Lipid profile of thioglycollate-elicited peritoneal macrophages from wild-type and Ldlr knockout mice fed normal or Western diet

Male wild-type and LDL receptor knockout mice were fed either a normal cholesterol, normal fat diet or a high cholesterol, high fat Western-style diet (milk fat with added cholesterol) for twelve weeks. Macrophages were then elicited into the peritoneal cavity with thioglycollate and harvested for targeted lipid measurement without culture, preserving their in vivo state. Lacking the LDL receptor impairs clearance of LDL from blood, so knockout mice on the Western diet become strongly hypercholesterolemic and their macrophages take up cholesterol and become foam cells. Sterol levels in macrophages are controlled by the SREBP and LXR pathways, and desmosterol, the last precursor of cholesterol in the Bloch pathway, can activate LXR.

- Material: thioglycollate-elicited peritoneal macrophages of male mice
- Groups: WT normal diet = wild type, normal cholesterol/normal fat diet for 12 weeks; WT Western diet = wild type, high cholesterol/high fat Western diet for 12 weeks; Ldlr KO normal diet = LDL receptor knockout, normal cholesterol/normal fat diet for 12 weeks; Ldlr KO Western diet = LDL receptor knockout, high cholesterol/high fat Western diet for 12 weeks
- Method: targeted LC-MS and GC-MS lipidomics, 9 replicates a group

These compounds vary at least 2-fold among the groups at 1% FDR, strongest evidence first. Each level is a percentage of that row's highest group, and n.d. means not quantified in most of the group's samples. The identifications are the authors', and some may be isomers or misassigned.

- CE 14:0  WT normal diet = <1, WT Western diet = 23, Ldlr KO normal diet = 4, Ldlr KO Western diet = 100
- CE 16:2  WT normal diet = <1, WT Western diet = 61, Ldlr KO normal diet = 7, Ldlr KO Western diet = 100
- CE 16:1  WT normal diet = 2, WT Western diet = 58, Ldlr KO normal diet = 13, Ldlr KO Western diet = 100
- EPA  WT normal diet = 4, WT Western diet = 32, Ldlr KO normal diet = 10, Ldlr KO Western diet = 100
- CE 18:1  WT normal diet = 3, WT Western diet = 66, Ldlr KO normal diet = 28, Ldlr KO Western diet = 100
- CE 22:1  WT normal diet = 3, WT Western diet = 65, Ldlr KO normal diet = 29, Ldlr KO Western diet = 100
- CE 18:2  WT normal diet = 4, WT Western diet = 59, Ldlr KO normal diet = 48, Ldlr KO Western diet = 100
- 15-Deoxy-delta-12,14-PGJ2  WT normal diet = 6, WT Western diet = 3, Ldlr KO normal diet = 74, Ldlr KO Western diet = 100
- CE 18:0  WT normal diet = 6, WT Western diet = 54, Ldlr KO normal diet = 32, Ldlr KO Western diet = 100
- Pentadecanoic acid  WT normal diet = 13, WT Western diet = 57, Ldlr KO normal diet = 17, Ldlr KO Western diet = 100
- CE 16:0  WT normal diet = 7, WT Western diet = 38, Ldlr KO normal diet = 24, Ldlr KO Western diet = 100
- CE 20:2  WT normal diet = 6, WT Western diet = 57, Ldlr KO normal diet = 37, Ldlr KO Western diet = 100
- 15(S)-HETE  WT normal diet = 41, WT Western diet = 100, Ldlr KO normal diet = 59, Ldlr KO Western diet = 10
- Palmitoleic acid  WT normal diet = 12, WT Western diet = 61, Ldlr KO normal diet = 24, Ldlr KO Western diet = 100
- CE 20:1  WT normal diet = 5, WT Western diet = 71, Ldlr KO normal diet = 27, Ldlr KO Western diet = 100
- CE 22:6  WT normal diet = 2, WT Western diet = 75, Ldlr KO normal diet = 26, Ldlr KO Western diet = 100
- FA 17:1  WT normal diet = 6, WT Western diet = 58, Ldlr KO normal diet = 7, Ldlr KO Western diet = 100
- CL 72:8  WT normal diet = 100, WT Western diet = 21, Ldlr KO normal diet = 79, Ldlr KO Western diet = 26
- PS 40:4  WT normal diet = 77, WT Western diet = 25, Ldlr KO normal diet = 100, Ldlr KO Western diet = 18
- PGE2  WT normal diet = 40, WT Western diet = 58, Ldlr KO normal diet = 100, Ldlr KO Western diet = 12
- FA 22:5  WT normal diet = 20, WT Western diet = 81, Ldlr KO normal diet = 38, Ldlr KO Western diet = 100
- Myristic acid  WT normal diet = 23, WT Western diet = 61, Ldlr KO normal diet = 30, Ldlr KO Western diet = 100
- FA 22:2  WT normal diet = 63, WT Western diet = 19, Ldlr KO normal diet = 100, Ldlr KO Western diet = 29
- FA 20:2  WT normal diet = 67, WT Western diet = 24, Ldlr KO normal diet = 100, Ldlr KO Western diet = 35
- CE 20:4  WT normal diet = 5, WT Western diet = 100, Ldlr KO normal diet = 87, Ldlr KO Western diet = 94
- PG 34:2  WT normal diet = 19, WT Western diet = 28, Ldlr KO normal diet = 16, Ldlr KO Western diet = 100
- CE 20:0  WT normal diet = 12, WT Western diet = 100, Ldlr KO normal diet = 38, Ldlr KO Western diet = 84
- DHA  WT normal diet = 29, WT Western diet = 62, Ldlr KO normal diet = 53, Ldlr KO Western diet = 100
- Adrenic acid  WT normal diet = 57, WT Western diet = 26, Ldlr KO normal diet = 100, Ldlr KO Western diet = 33
- PE 32:1  WT normal diet = 28, WT Western diet = 67, Ldlr KO normal diet = 28, Ldlr KO Western diet = 100
- Tricosanoic acid  WT normal diet = 27, WT Western diet = 45, Ldlr KO normal diet = 45, Ldlr KO Western diet = 100
- Stearidonic acid  WT normal diet = 17, WT Western diet = 33, Ldlr KO normal diet = 17, Ldlr KO Western diet = 100
- Cholesterol  WT normal diet = 32, WT Western diet = 32, Ldlr KO normal diet = 43, Ldlr KO Western diet = 100
- PGD2  WT normal diet = 45, WT Western diet = 100, Ldlr KO normal diet = 78, Ldlr KO Western diet = 16
- CL 70:5  WT normal diet = 33, WT Western diet = 100, Ldlr KO normal diet = 33, Ldlr KO Western diet = 100
- CL 74:9  WT normal diet = 100, WT Western diet = 29, Ldlr KO normal diet = 71, Ldlr KO Western diet = 43
- Margaric acid  WT normal diet = 34, WT Western diet = 64, Ldlr KO normal diet = 42, Ldlr KO Western diet = 100
- PI 40:4  WT normal diet = 100, WT Western diet = 39, Ldlr KO normal diet = 91, Ldlr KO Western diet = 36
- PGJ2  WT normal diet = 100, WT Western diet = 17, Ldlr KO normal diet = 100, Ldlr KO Western diet = 96
- PG 40:7  WT normal diet = 25, WT Western diet = 34, Ldlr KO normal diet = 26, Ldlr KO Western diet = 100
- PC 32:2  WT normal diet = 38, WT Western diet = 81, Ldlr KO normal diet = 41, Ldlr KO Western diet = 100
- Dihomo-gamma-linolenic acid  WT normal diet = 33, WT Western diet = 58, Ldlr KO normal diet = 57, Ldlr KO Western diet = 100
- PG 36:1  WT normal diet = 15, WT Western diet = 36, Ldlr KO normal diet = 14, Ldlr KO Western diet = 100
- PI 38:2  WT normal diet = 35, WT Western diet = 100, Ldlr KO normal diet = 33, Ldlr KO Western diet = 66
- CL 74:7  WT normal diet = 100, WT Western diet = 33, Ldlr KO normal diet = 100, Ldlr KO Western diet = 33
- PA 40:4  WT normal diet = 88, WT Western diet = 32, Ldlr KO normal diet = 100, Ldlr KO Western diet = 29
- Lauric acid  WT normal diet = 20, WT Western diet = 60, Ldlr KO normal diet = 16, Ldlr KO Western diet = 100
- Behenic acid  WT normal diet = 38, WT Western diet = 56, Ldlr KO normal diet = 69, Ldlr KO Western diet = 100
- PS 32:1  WT normal diet = 44, WT Western diet = 100, Ldlr KO normal diet = 46, Ldlr KO Western diet = 95
- PA 32:1  WT normal diet = 31, WT Western diet = 76, Ldlr KO normal diet = 37, Ldlr KO Western diet = 100
- gamma-Linolenic acid  WT normal diet = 35, WT Western diet = 50, Ldlr KO normal diet = 52, Ldlr KO Western diet = 100
- PE O-36:1  WT normal diet = 54, WT Western diet = 100, Ldlr KO normal diet = 49, Ldlr KO Western diet = 94
- Palmitic acid  WT normal diet = 43, WT Western diet = 76, Ldlr KO normal diet = 57, Ldlr KO Western diet = 100
- PE 32:2  WT normal diet = 39, WT Western diet = 94, Ldlr KO normal diet = 43, Ldlr KO Western diet = 100
- PI 36:5  WT normal diet = 44, WT Western diet = 99, Ldlr KO normal diet = 46, Ldlr KO Western diet = 100
- PI 38:6  WT normal diet = 49, WT Western diet = 98, Ldlr KO normal diet = 59, Ldlr KO Western diet = 100
- 5-HETE  WT normal diet = 44, WT Western diet = 100, Ldlr KO normal diet = 61, Ldlr KO Western diet = 32
- Lanosterol  WT normal diet = 31, WT Western diet = 43, Ldlr KO normal diet = 30, Ldlr KO Western diet = 100
- Coenzyme Q9  WT normal diet = 98, WT Western diet = 69, Ldlr KO normal diet = 100, Ldlr KO Western diet = 34
- PE 38:5  WT normal diet = 47, WT Western diet = 69, Ldlr KO normal diet = 48, Ldlr KO Western diet = 100
- Linoleic acid  WT normal diet = 67, WT Western diet = 41, Ldlr KO normal diet = 100, Ldlr KO Western diet = 73
- CL 72:7  WT normal diet = 100, WT Western diet = 44, Ldlr KO normal diet = 88, Ldlr KO Western diet = 56
- Lignoceric acid  WT normal diet = 46, WT Western diet = 59, Ldlr KO normal diet = 74, Ldlr KO Western diet = 100
- PG 40:8  WT normal diet = 48, WT Western diet = 33, Ldlr KO normal diet = 57, Ldlr KO Western diet = 100
- FA 24:1  WT normal diet = 46, WT Western diet = 60, Ldlr KO normal diet = 69, Ldlr KO Western diet = 100
- PS 40:3  WT normal diet = 66, WT Western diet = 49, Ldlr KO normal diet = 100, Ldlr KO Western diet = 40
- PG 38:2  WT normal diet = 41, WT Western diet = 63, Ldlr KO normal diet = 23, Ldlr KO Western diet = 100
- PC 40:4  WT normal diet = 100, WT Western diet = 48, Ldlr KO normal diet = 83, Ldlr KO Western diet = 45
- PS 40:7  WT normal diet = 35, WT Western diet = 100, Ldlr KO normal diet = 47, Ldlr KO Western diet = 75
- PG 38:5  WT normal diet = 48, WT Western diet = 34, Ldlr KO normal diet = 55, Ldlr KO Western diet = 100
- PC P-36:0 or PC O-36:1  WT normal diet = 57, WT Western diet = 100, Ldlr KO normal diet = 48, Ldlr KO Western diet = 92
- PG 38:4  WT normal diet = 34, WT Western diet = 45, Ldlr KO normal diet = 34, Ldlr KO Western diet = 100
- 7alpha-Hydroxycholesterol  WT normal diet = 25, WT Western diet = 30, Ldlr KO normal diet = 46, Ldlr KO Western diet = 100
- Erucic acid  WT normal diet = 49, WT Western diet = 78, Ldlr KO normal diet = 73, Ldlr KO Western diet = 100
- TXB2  WT normal diet = 100, WT Western diet = 84, Ldlr KO normal diet = 68, Ldlr KO Western diet = 30
- Sphinganine  WT normal diet = 45, WT Western diet = 78, Ldlr KO normal diet = 51, Ldlr KO Western diet = 100
- alpha-Linolenic acid  WT normal diet = 45, WT Western diet = 55, Ldlr KO normal diet = 79, Ldlr KO Western diet = 100
- Cer 18:0;O2/24:1  WT normal diet = 39, WT Western diet = 66, Ldlr KO normal diet = 52, Ldlr KO Western diet = 100
- PC 36:2  WT normal diet = 99, WT Western diet = 100, Ldlr KO normal diet = 97, Ldlr KO Western diet = 36
- Cer 18:0;O2/22:0  WT normal diet = 40, WT Western diet = 44, Ldlr KO normal diet = 58, Ldlr KO Western diet = 100
- PG 38:3  WT normal diet = 39, WT Western diet = 55, Ldlr KO normal diet = 36, Ldlr KO Western diet = 100
- 12-HETE  WT normal diet = 62, WT Western diet = 39, Ldlr KO normal diet = 100, Ldlr KO Western diet = 30
- Cer 18:0;O2/24:0  WT normal diet = 36, WT Western diet = 72, Ldlr KO normal diet = 61, Ldlr KO Western diet = 100
- PC 32:1  WT normal diet = 45, WT Western diet = 80, Ldlr KO normal diet = 49, Ldlr KO Western diet = 100
- PI 38:1  WT normal diet = 79, WT Western diet = 100, Ldlr KO normal diet = 66, Ldlr KO Western diet = 29
- Cer 18:0;O2/20:0  WT normal diet = 39, WT Western diet = 34, Ldlr KO normal diet = 77, Ldlr KO Western diet = 100
- 8-HETE  WT normal diet = 31, WT Western diet = 100, Ldlr KO normal diet = 46, Ldlr KO Western diet = 40
- PE O-32:0  WT normal diet = 51, WT Western diet = 60, Ldlr KO normal diet = 48, Ldlr KO Western diet = 100
- Cer 18:0;O2/16:0  WT normal diet = 49, WT Western diet = 75, Ldlr KO normal diet = 55, Ldlr KO Western diet = 100
- PA 40:3  WT normal diet = 100, WT Western diet = 50, Ldlr KO normal diet = 88, Ldlr KO Western diet = 54

Cholesteryl esters of many fatty acids are highest in macrophages from knockout mice on the Western diet and far lower in both normal-diet groups, matching the cholesterol ester storage that defines foam cells. Myristic and pentadecanoic acids, which are abundant in milk fat, also rise with the Western diet, as do the omega-3 fatty acids EPA and DHA. These are inflammation-elicited macrophages, which differ from resident peritoneal macrophages.